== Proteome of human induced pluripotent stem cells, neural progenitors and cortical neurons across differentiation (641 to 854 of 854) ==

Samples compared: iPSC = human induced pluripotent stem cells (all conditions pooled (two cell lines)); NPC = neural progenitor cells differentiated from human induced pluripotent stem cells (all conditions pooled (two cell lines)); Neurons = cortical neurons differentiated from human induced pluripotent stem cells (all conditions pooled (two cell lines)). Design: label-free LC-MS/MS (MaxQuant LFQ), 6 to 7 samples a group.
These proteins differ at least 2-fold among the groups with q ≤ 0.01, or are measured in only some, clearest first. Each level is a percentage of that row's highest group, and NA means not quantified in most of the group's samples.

VDAC3 (Non-selective voltage-gated ion channel VDAC3) [Q9Y277]: iPSC = 32, NPC = 31, Neurons = 100; SEC22B (Vesicle-trafficking protein SEC22b) [O75396]: iPSC = 33, NPC = 98, Neurons = 100; ARPC2 (Actin-related protein 2/3 complex subunit 2) [O15144]: iPSC = 41, NPC = 49, Neurons = 100; EIF4A2 (Eukaryotic initiation factor 4A-II) [Q14240]: iPSC = 66, NPC = 42, Neurons = 100; CNOT1 (CCR4-NOT transcription complex subunit 1) [A5YKK6]: iPSC = 100, NPC = 37, Neurons = 30; HSD17B4 (Peroxisomal multifunctional enzyme type 2) [P51659]: iPSC = 100, NPC = 49, Neurons = 41; SFXN3 (Sideroflexin-3) [Q9BWM7]: iPSC = 32, NPC = 33, Neurons = 100; MTHFD1L (Monofunctional C1-tetrahydrofolate synthase, mitochondrial) [Q6UB35]: iPSC = 100, NPC = 48, Neurons = 30; LDHB (L-lactate dehydrogenase B chain) [P07195]: iPSC = 100, NPC = 58, Neurons = 40; CTBP2 (C-terminal-binding protein 2) [P56545]: iPSC = 100, NPC = 55, Neurons = 40; ALDH18A1 (Delta-1-pyrroline-5-carboxylate synthase) [P54886]: iPSC = 100, NPC = 75, Neurons = 37; DR1 (Protein Dr1) [Q01658]: iPSC = 36, NPC = 98, Neurons = 100; SMS (Spermine synthase) [P52788]: iPSC = 100, NPC = 47, Neurons = 31.
PRPF19 (Pre-mRNA-processing factor 19) [Q9UMS4]: iPSC = 41, NPC = 55, Neurons = 100; OSBPL8 (Oxysterol-binding protein-related protein 8) [Q9BZF1]: iPSC = 26, NPC = 46, Neurons = 100; USP5 (Ubiquitin carboxyl-terminal hydrolase 5) [P45974]: iPSC = 47, NPC = 82, Neurons = 100; CDK5 (Cyclin-dependent kinase 5) [Q00535]: iPSC = 32, NPC = 53, Neurons = 100; GLO1 (Lactoylglutathione lyase) [Q04760]: iPSC = 79, NPC = 100, Neurons = 46; FKBP2 (Peptidyl-prolyl cis-trans isomerase FKBP2) [P26885]: iPSC = 36, NPC = 100, Neurons = 92; RELCH (RAB11-binding protein RELCH) [Q9P260]: iPSC = 28, NPC = 26, Neurons = 100; MAPK1 (Mitogen-activated protein kinase 1) [P28482]: iPSC = 30, NPC = 100, Neurons = 77; ABCF2 (ATP-binding cassette sub-family F member 2) [Q9UG63]: iPSC = 100, NPC = 59, Neurons = 35; LRPPRC (Leucine-rich PPR motif-containing protein, mitochondrial) [P42704]: iPSC = 100, NPC = 33, Neurons = 36; DCTN4 (Dynactin subunit 4) [Q9UJW0]: iPSC = NA, NPC = 38, Neurons = 100; HSP90AB4P (Putative heat shock protein HSP 90-beta 4) [Q58FF6]: iPSC = NA, NPC = 100, Neurons = 38; ZNF512 (Zinc finger protein 512) [Q96ME7]: iPSC = NA, NPC = 31, Neurons = 100.
MYDGF (Myeloid-derived growth factor) [Q969H8]: iPSC = 45, NPC = 100, Neurons = 84; TYMS (Thymidylate synthase) [P04818]: iPSC = 30, NPC = 100, Neurons = NA; RFC4 (Replication factor C subunit 4) [P35249]: iPSC = 100, NPC = 61, Neurons = 30; CALU (Calumenin) [O43852]: iPSC = 48, NPC = 100, Neurons = 36; HK1 (Hexokinase-1) [P19367]: iPSC = 88, NPC = 33, Neurons = 100; IRF2BPL (Probable E3 ubiquitin-protein ligase IRF2BPL) [Q9H1B7]: iPSC = 36, NPC = 100, Neurons = 47; SLC1A5 (Neutral amino acid transporter B(0)) [Q15758]: iPSC = 100, NPC = 32, Neurons = 48; STK26/STK25 (Serine/threonine-protein kinase 26) [Q9P289]: iPSC = 100, NPC = 32, Neurons = 55; LRRC47 (Leucine-rich repeat-containing protein 47) [Q8N1G4]: iPSC = 52, NPC = 44, Neurons = 100; BLVRA (Biliverdin reductase A) [P53004]: iPSC = 39, NPC = 99, Neurons = 100; ADD1 (Alpha-adducin) [P35611]: iPSC = 51, NPC = 44, Neurons = 100; ACO1 (Cytoplasmic aconitate hydratase) [P21399]: iPSC = 100, NPC = 41, Neurons = 34; GPSM1 (G-protein-signaling modulator 1) [Q86YR5]: iPSC = NA, NPC = 32, Neurons = 100.
TOP2A (DNA topoisomerase 2-alpha) [P11388]: iPSC = 100, NPC = 34, Neurons = 46; FKBP9 (Peptidyl-prolyl cis-trans isomerase FKBP9) [O95302]: iPSC = 37, NPC = 100, Neurons = NA; PLXNA1 (Plexin-A1) [Q9UIW2]: iPSC = 27, NPC = 49, Neurons = 100; LARS1 (Leucine--tRNA ligase, cytoplasmic) [Q9P2J5]: iPSC = 100, NPC = 39, Neurons = 55; ARID1A (AT-rich interactive domain-containing protein 1A) [O14497]: iPSC = 100, NPC = 81, Neurons = 36; ACACA (Acetyl-CoA carboxylase 1) [Q13085]: iPSC = 100, NPC = 38, Neurons = 40; ERP44 (Endoplasmic reticulum resident protein 44) [Q9BS26]: iPSC = 48, NPC = 65, Neurons = 100; RPL11 (Large ribosomal subunit protein uL5) [P62913]: iPSC = 100, NPC = 56, Neurons = 46; ARF5 (ADP-ribosylation factor 5) [P84085]: iPSC = 29, NPC = 28, Neurons = 100; LBR (Delta(14)-sterol reductase LBR) [Q14739]: iPSC = 64, NPC = 100, Neurons = 27; EHD1 (EH domain-containing protein 1) [Q9H4M9]: iPSC = 34, NPC = 50, Neurons = 100; EIF5B (Eukaryotic translation initiation factor 5B) [O60841]: iPSC = 100, NPC = 59, Neurons = 43; AGL (Glycogen debranching enzyme) [P35573]: iPSC = 100, NPC = NA, Neurons = 35.
NUDT16L1 (Tudor-interacting repair regulator protein) [Q9BRJ7]: iPSC = 45, NPC = 27, Neurons = 100; PGP (Glycerol-3-phosphate phosphatase) [A6NDG6]: iPSC = 100, NPC = 55, Neurons = 32; SH3GL1 (Endophilin-A2) [Q99961]: iPSC = 43, NPC = 79, Neurons = 100; HSPA9 (Stress-70 protein, mitochondrial) [P38646]: iPSC = 100, NPC = 52, Neurons = 48; HSPA4L (Heat shock 70 kDa protein 4L) [O95757]: iPSC = 28, NPC = 84, Neurons = 100; NAA15 (N-alpha-acetyltransferase 15, NatA auxiliary subunit) [Q9BXJ9]: iPSC = 100, NPC = 35, Neurons = 29; RAP1GDS1 (Rap1 GTPase-GDP dissociation stimulator 1) [P52306]: iPSC = 30, NPC = 58, Neurons = 100; PSMA4 (Proteasome subunit alpha type-4) [P25789]: iPSC = 100, NPC = 65, Neurons = 45; HNRNPF (Heterogeneous nuclear ribonucleoprotein F) [P52597]: iPSC = 100, NPC = 75, Neurons = 40; SAMM50 (Sorting and assembly machinery component 50 homolog) [Q9Y512]: iPSC = 42, NPC = 28, Neurons = 100; CPSF7 (Cleavage and polyadenylation specificity factor subunit 7) [Q8N684]: iPSC = 40, NPC = 100, Neurons = 90; CRTAP (Cartilage-associated protein) [O75718]: iPSC = 100, NPC = 60, Neurons = 33; DYNLRB1/DYNLRB2 (Dynein light chain roadblock-type 1) [Q9NP97]: iPSC = 43, NPC = 73, Neurons = 100.
PRPS1 (Ribose-phosphate pyrophosphokinase 1) [P60891]: iPSC = 100, NPC = 38, Neurons = 34; CNBP (CCHC-type zinc finger nucleic acid binding protein) [P62633]: iPSC = 100, NPC = 89, Neurons = 42; RPL15 (Large ribosomal subunit protein eL15) [P61313]: iPSC = 100, NPC = 50, Neurons = 49; SEPTIN7 (Septin-7) [Q16181]: iPSC = 48, NPC = 90, Neurons = 100; DLST (Dihydrolipoyllysine-residue succinyltransferase component of 2-oxoglutarate dehydrogenase complex, mitochondrial) [P36957]: iPSC = 40, NPC = 39, Neurons = 100; EIF3D (Eukaryotic translation initiation factor 3 subunit D) [O15371]: iPSC = 100, NPC = 57, Neurons = 32; ATL1 (Atlastin-1) [Q8WXF7]: iPSC = NA, NPC = 37, Neurons = 100; CYB5A (Cytochrome b5) [P00167]: iPSC = 100, NPC = 50, Neurons = 40; MAP4K4 (Mitogen-activated protein kinase kinase kinase kinase 4) [O95819]: iPSC = 36, NPC = 38, Neurons = 100; NAPA (Alpha-soluble NSF attachment protein) [P54920]: iPSC = 67, NPC = 41, Neurons = 100; OCIAD1 (OCIA domain-containing protein 1) [Q9NX40]: iPSC = 100, NPC = 53, Neurons = 45; RPL30 (Large ribosomal subunit protein eL30) [P62888]: iPSC = 100, NPC = 70, Neurons = 45; PCBP1 (Poly(rC)-binding protein 1) [Q15365]: iPSC = 100, NPC = 65, Neurons = 49.
PIP4K2B (Phosphatidylinositol 5-phosphate 4-kinase type-2 beta) [P78356]: iPSC = NA, NPC = 34, Neurons = 100; USP14 (Ubiquitin carboxyl-terminal hydrolase 14) [P54578]: iPSC = 39, NPC = 40, Neurons = 100; GLS (Glutaminase kidney isoform, mitochondrial) [O94925]: iPSC = 31, NPC = 37, Neurons = 100; CRKL (Crk-like protein) [P46109]: iPSC = 36, NPC = 84, Neurons = 100; GNPDA1 (Glucosamine-6-phosphate deaminase 1) [P46926]: iPSC = 100, NPC = 96, Neurons = 48; PARVA (Alpha-parvin) [Q9NVD7]: iPSC = 42, NPC = 100, Neurons = NA; TRIM28 (Transcription intermediary factor 1-beta) [Q13263]: iPSC = 100, NPC = 80, Neurons = 50; EIF3G (Eukaryotic translation initiation factor 3 subunit G) [O75821]: iPSC = 100, NPC = 94, Neurons = 35; MTA3 (Metastasis-associated protein MTA3) [Q9BTC8]: iPSC = 100, NPC = 51, Neurons = 37; TFRC (Transferrin receptor protein 1) [P02786]: iPSC = 100, NPC = 30, Neurons = 31; TBCE (Tubulin-specific chaperone E) [Q15813]: iPSC = 100, NPC = 35, Neurons = 50; SF3B2 (Splicing factor 3B subunit 2) [Q13435]: iPSC = 87, NPC = 100, Neurons = 44; DBN1 (Drebrin) [Q16643]: iPSC = 48, NPC = 82, Neurons = 100.
AP2B1 (AP-2 complex subunit beta) [P63010]: iPSC = 32, NPC = 38, Neurons = 100; CYB5R3 (NADH-cytochrome b5 reductase 3) [P00387]: iPSC = 32, NPC = 37, Neurons = 100; HEATR1 (HEAT repeat-containing protein 1) [Q9H583]: iPSC = 100, NPC = 38, Neurons = 38; HDGF (Hepatoma-derived growth factor) [P51858]: iPSC = 44, NPC = 100, Neurons = 46; EIF5 (Eukaryotic translation initiation factor 5) [P55010]: iPSC = 81, NPC = 100, Neurons = 45; DNM2 (Dynamin-2) [P50570]: iPSC = 39, NPC = 40, Neurons = 100; NDE1 (Nuclear distribution protein nudE homolog 1) [Q9NXR1]: iPSC = NA, NPC = 100, Neurons = 36; CHAMP1 (Chromosome alignment-maintaining phosphoprotein 1) [Q96JM3]: iPSC = 38, NPC = 100, Neurons = 57; IMPA1 (Inositol monophosphatase 1) [P29218]: iPSC = 38, NPC = 54, Neurons = 100; RPS20 (Small ribosomal subunit protein uS10) [P60866]: iPSC = 100, NPC = 64, Neurons = 47; NUDT2 (Bis(5'-nucleosyl)-tetraphosphatase [asymmetrical]) [P50583]: iPSC = 44, NPC = 63, Neurons = 100; PSMB7 (Proteasome subunit beta type-7) [Q99436]: iPSC = 100, NPC = 68, Neurons = 36; STRN3 (Striatin-3) [Q13033]: iPSC = 36, NPC = 57, Neurons = 100.
EPS15L1 (Epidermal growth factor receptor substrate 15-like 1) [Q9UBC2]: iPSC = 38, NPC = 72, Neurons = 100; OGFOD1 (Prolyl 3-hydroxylase OGFOD1) [Q8N543]: iPSC = 100, NPC = 62, Neurons = 37; PAWR (PRKC apoptosis WT1 regulator protein) [Q96IZ0]: iPSC = 100, NPC = 40, Neurons = NA; PDLIM5 (PDZ and LIM domain protein 5) [Q96HC4]: iPSC = 76, NPC = 100, Neurons = 41; TTLL12 (Tubulin--tyrosine ligase-like protein 12) [Q14166]: iPSC = 100, NPC = 41, Neurons = 42; PLD3 (5'-3' exonuclease PLD3) [Q8IV08]: iPSC = 39, NPC = 50, Neurons = 100; EDF1 (Endothelial differentiation-related factor 1) [O60869]: iPSC = 100, NPC = 100, Neurons = 38; PSME2 (Proteasome activator complex subunit 2) [Q9UL46]: iPSC = 86, NPC = 100, Neurons = 42; LMNB2 (Lamin-B2) [Q03252]: iPSC = 48, NPC = 96, Neurons = 100; EIF3H (Eukaryotic translation initiation factor 3 subunit H) [O15372]: iPSC = 100, NPC = 81, Neurons = 41; PSMD5 (26S proteasome non-ATPase regulatory subunit 5) [Q16401]: iPSC = 100, NPC = 44, Neurons = NA; CPSF3 (Cleavage and polyadenylation specificity factor subunit 3) [Q9UKF6]: iPSC = 100, NPC = 40, Neurons = 35; RBM12B (RNA-binding protein 12B) [Q8IXT5]: iPSC = 35, NPC = 55, Neurons = 100.
HDGFL2 (Hepatoma-derived growth factor-related protein 2) [Q7Z4V5]: iPSC = 35, NPC = 100, Neurons = 44; UCHL3 (Ubiquitin carboxyl-terminal hydrolase isozyme L3) [P15374]: iPSC = 100, NPC = 45, Neurons = 79; VARS1 (Valine--tRNA ligase) [P26640]: iPSC = 100, NPC = 60, Neurons = 38; PHF5A (PHD finger-like domain-containing protein 5A) [Q7RTV0]: iPSC = 100, NPC = 62, Neurons = 43; CTNNA1 (Catenin alpha-1) [P35221]: iPSC = 100, NPC = 61, Neurons = 35; TICAM2/TMED7 (TIR domain-containing adapter molecule 2) [Q86XR7]: iPSC = 54, NPC = 38, Neurons = 100; TNPO1 (Transportin-1) [Q92973]: iPSC = 100, NPC = 46, Neurons = 39; FASN (Fatty acid synthase) [P49327]: iPSC = 100, NPC = 75, Neurons = 45; NOP58 (Nucleolar protein 58) [Q9Y2X3]: iPSC = 100, NPC = 45, Neurons = 90; RPL19 (Large ribosomal subunit protein eL19) [P84098]: iPSC = 100, NPC = 68, Neurons = 43; ELAVL1 (ELAV-like protein 1) [Q15717]: iPSC = 49, NPC = 100, Neurons = 65; PYGB (Glycogen phosphorylase, brain form) [P11216]: iPSC = 40, NPC = 45, Neurons = 100; MVD (Diphosphomevalonate decarboxylase) [P53602]: iPSC = 47, NPC = 46, Neurons = 100.
PDE6D (Retinal rod rhodopsin-sensitive cGMP 3',5'-cyclic phosphodiesterase subunit delta) [O43924]: iPSC = 44, NPC = 72, Neurons = 100; GPHN (Gephyrin) [Q9NQX3]: iPSC = NA, NPC = 40, Neurons = 100; RBPMS (RNA-binding protein with multiple splicing) [Q93062]: iPSC = 100, NPC = 37, Neurons = NA; TIPRL (TIP41-like protein) [O75663]: iPSC = 41, NPC = NA, Neurons = 100; SPC24 (Kinetochore protein Spc24) [Q8NBT2]: iPSC = 36, NPC = 100, Neurons = NA; H2AC14/H2AC12/H2AJ/… (Histone H2A type 1-J) [Q99878]: iPSC = 36, NPC = 100, Neurons = 46; CYC1 (Cytochrome c1, heme protein, mitochondrial) [P08574]: iPSC = 100, NPC = 44, Neurons = 92; FBXO2 (F-box only protein 2) [Q9UK22]: iPSC = 100, NPC = NA, Neurons = 36; NCOA5 (Nuclear receptor coactivator 5) [Q9HCD5]: iPSC = 48, NPC = 77, Neurons = 100; ESD (S-formylglutathione hydrolase) [P10768]: iPSC = 38, NPC = 100, Neurons = 76; UBXN1 (UBX domain-containing protein 1) [Q04323]: iPSC = 55, NPC = 100, Neurons = 39; RARS1 (Arginine--tRNA ligase, cytoplasmic) [P54136]: iPSC = 100, NPC = 39, Neurons = 67; EIF3J (Eukaryotic translation initiation factor 3 subunit J) [O75822]: iPSC = 43, NPC = 56, Neurons = 100.
SMG1 (Serine/threonine-protein kinase SMG1) [Q96Q15]: iPSC = 47, NPC = 67, Neurons = 100; RPS28 (Small ribosomal subunit protein eS28) [P62857]: iPSC = 100, NPC = 88, Neurons = 48; RPS24 (Small ribosomal subunit protein eS24) [P62847]: iPSC = 100, NPC = 59, Neurons = 47; RPL23A (Large ribosomal subunit protein uL23) [P62750]: iPSC = 100, NPC = 77, Neurons = 44; GOT1 (Aspartate aminotransferase, cytoplasmic) [P17174]: iPSC = 77, NPC = 47, Neurons = 100; UROD (Uroporphyrinogen decarboxylase) [P06132]: iPSC = 100, NPC = 60, Neurons = 41; PNP (Purine nucleoside phosphorylase) [P00491]: iPSC = 100, NPC = 44, Neurons = 47; PEPD (Xaa-Pro dipeptidase) [P12955]: iPSC = 74, NPC = 42, Neurons = 100; NARS1 (Asparagine--tRNA ligase, cytoplasmic) [O43776]: iPSC = 100, NPC = 44, Neurons = 47; AP3B1 (AP-3 complex subunit beta-1) [O00203]: iPSC = 100, NPC = 62, Neurons = 49; BCR (Breakpoint cluster region protein) [P11274]: iPSC = NA, NPC = 45, Neurons = 100; ACADVL (Very long-chain specific acyl-CoA dehydrogenase, mitochondrial) [P49748]: iPSC = 64, NPC = 100, Neurons = 46; EPRS1 (Bifunctional glutamate/proline--tRNA ligase) [P07814]: iPSC = 100, NPC = 48, Neurons = 49.
JPT2 (Jupiter microtubule associated homolog 2) [Q9H910]: iPSC = 73, NPC = 100, Neurons = 38; RPS27A (Ubiquitin-ribosomal protein eS31 fusion protein) [P62979]: iPSC = 65, NPC = 100, Neurons = 48; HMGCS1 (Hydroxymethylglutaryl-CoA synthase, cytoplasmic) [Q01581]: iPSC = 49, NPC = 97, Neurons = 100; SUCLG2 (Succinate--CoA ligase [GDP-forming] subunit beta, mitochondrial) [Q96I99]: iPSC = 44, NPC = 100, Neurons = 52; RTN3 (Reticulon-3) [O95197]: iPSC = 41, NPC = 67, Neurons = 100; TBRG4 (FAST kinase domain-containing protein 4) [Q969Z0]: iPSC = 100, NPC = 43, Neurons = NA; ARPC4 (Actin-related protein 2/3 complex subunit 4) [P59998]: iPSC = 48, NPC = 54, Neurons = 100; ITPK1 (Inositol-tetrakisphosphate 1-kinase) [Q13572]: iPSC = 100, NPC = NA, Neurons = 48; H2AC6/H2AC25/H2AC4 (Histone H2A type 1-C) [Q93077]: iPSC = 39, NPC = 100, Neurons = 82; GTF2I (General transcription factor II-I) [P78347]: iPSC = 85, NPC = 100, Neurons = 47; SF3B1 (Splicing factor 3B subunit 1) [O75533]: iPSC = 100, NPC = 57, Neurons = 45; PRPF31 (U4/U6 small nuclear ribonucleoprotein Prp31) [Q8WWY3]: iPSC = 73, NPC = 100, Neurons = 50; RPLP1 (Large ribosomal subunit protein P1) [P05386]: iPSC = 100, NPC = 58, Neurons = 45.
IMP3 (U3 small nucleolar ribonucleoprotein protein IMP3) [Q9NV31]: iPSC = 100, NPC = 64, Neurons = 41; CDV3 (Protein CDV3 homolog) [Q9UKY7]: iPSC = 44, NPC = 83, Neurons = 100; RFC2 (Replication factor C subunit 2) [P35250]: iPSC = 100, NPC = 41, Neurons = NA; TMED4 (Transmembrane emp24 domain-containing protein 4) [Q7Z7H5]: iPSC = 49, NPC = 51, Neurons = 100; RPS15 (Small ribosomal subunit protein uS19) [P62841]: iPSC = 100, NPC = 60, Neurons = 43; CPSF2 (Cleavage and polyadenylation specificity factor subunit 2) [Q9P2I0]: iPSC = 100, NPC = 59, Neurons = 43; RPL14 (Large ribosomal subunit protein eL14) [P50914]: iPSC = 100, NPC = 46, Neurons = 49; C1QBP (Complement component 1 Q subcomponent-binding protein, mitochondrial) [Q07021]: iPSC = 100, NPC = 55, Neurons = 44; SNRPG/SNRPGP15 (Small nuclear ribonucleoprotein G) [P62308]: iPSC = 74, NPC = 100, Neurons = 47; SSBP2/SSBP3 (Single-stranded DNA-binding protein 2) [P81877]: iPSC = 45, NPC = 81, Neurons = 100; VTA1 (Vacuolar protein sorting-associated protein VTA1 homolog) [Q9NP79]: iPSC = 45, NPC = 66, Neurons = 100; NAXE (NAD(P)H-hydrate epimerase) [Q8NCW5]: iPSC = 44, NPC = 52, Neurons = 100; FIS1 (Mitochondrial fission 1 protein) [Q9Y3D6]: iPSC = 41, NPC = 92, Neurons = 100.
GPI (Glucose-6-phosphate isomerase) [P06744]: iPSC = 100, NPC = 49, Neurons = 98; NDUFV2 (NADH dehydrogenase [ubiquinone] flavoprotein 2, mitochondrial) [P19404]: iPSC = 53, NPC = 47, Neurons = 100; RAB6A (Ras-related protein Rab-6A) [P20340]: iPSC = 51, NPC = 44, Neurons = 100; LAMTOR1 (Ragulator complex protein LAMTOR1) [Q6IAA8]: iPSC = 43, NPC = 100, Neurons = 92; EIF3F (Eukaryotic translation initiation factor 3 subunit F) [O00303]: iPSC = 100, NPC = 84, Neurons = 48; SF3A1 (Splicing factor 3A subunit 1) [Q15459]: iPSC = 74, NPC = 100, Neurons = 48; CETN2/CETN1 (Centrin-2) [P41208]: iPSC = 45, NPC = 100, Neurons = 48; AMPH (Amphiphysin) [P49418]: iPSC = NA, NPC = 44, Neurons = 100; DNAJC9 (DnaJ homolog subfamily C member 9) [Q8WXX5]: iPSC = 57, NPC = 100, Neurons = 43; ALYREF (THO complex subunit 4) [Q86V81]: iPSC = 78, NPC = 100, Neurons = 49; PBDC1 (Protein PBDC1) [Q9BVG4]: iPSC = 54, NPC = 44, Neurons = 100; ARFGEF1/ARFGEF2 (Brefeldin A-inhibited guanine nucleotide-exchange protein 1) [Q9Y6D6]: iPSC = 100, NPC = 47, Neurons = 79; ALDH4A1 (Delta-1-pyrroline-5-carboxylate dehydrogenase, mitochondrial) [P30038]: iPSC = 100, NPC = 46, Neurons = 83.
CAPNS1 (Calpain small subunit 1) [P04632]: iPSC = 61, NPC = 100, Neurons = 48; RPL7L1 (Ribosomal protein uL30-like) [Q6DKI1]: iPSC = 100, NPC = 52, Neurons = 47; FN3K (Fructosamine-3-kinase) [Q9H479]: iPSC = NA, NPC = 50, Neurons = 100; BAG2 (BAG family molecular chaperone regulator 2) [O95816]: iPSC = 100, NPC = 52, Neurons = 48; AKAP12 (A-kinase anchor protein 12) [Q02952]: iPSC = 47, NPC = 94, Neurons = 100; SCRIB (Protein scribble homolog) [Q14160]: iPSC = 62, NPC = 100, Neurons = 48; PALM (Paralemmin-1) [O75781]: iPSC = NA, NPC = 41, Neurons = 100; FMR1 (Fragile X messenger ribonucleoprotein 1) [Q06787]: iPSC = 48, NPC = 100, Neurons = 83; RAB7A (Ras-related protein Rab-7a) [P51149]: iPSC = 49, NPC = 60, Neurons = 100; SSR1 (Translocon-associated protein subunit alpha) [P43307]: iPSC = 50, NPC = 73, Neurons = 100; RAB5C (Ras-related protein Rab-5C) [P51148]: iPSC = 50, NPC = 62, Neurons = 100; PIN1 (Peptidyl-prolyl cis-trans isomerase NIMA-interacting 1) [Q13526]: iPSC = 50, NPC = 79, Neurons = 100; NID1 (Nidogen-1) [P14543]: iPSC = NA, NPC = NA, Neurons = 100.
RTN1 (Reticulon-1) [Q16799]: iPSC = NA, NPC = NA, Neurons = 100; SYT1 (Synaptotagmin-1) [P21579]: iPSC = NA, NPC = NA, Neurons = 100; STX1B (Syntaxin-1B) [P61266]: iPSC = NA, NPC = NA, Neurons = 100; CYP2S1 (Cytochrome P450 2S1) [Q96SQ9]: iPSC = 100, NPC = NA, Neurons = NA; EDIL3 (EGF-like repeat and discoidin I-like domain-containing protein 3) [O43854]: iPSC = NA, NPC = NA, Neurons = 100; RAB3C (Ras-related protein Rab-3C) [Q96E17]: iPSC = NA, NPC = NA, Neurons = 100.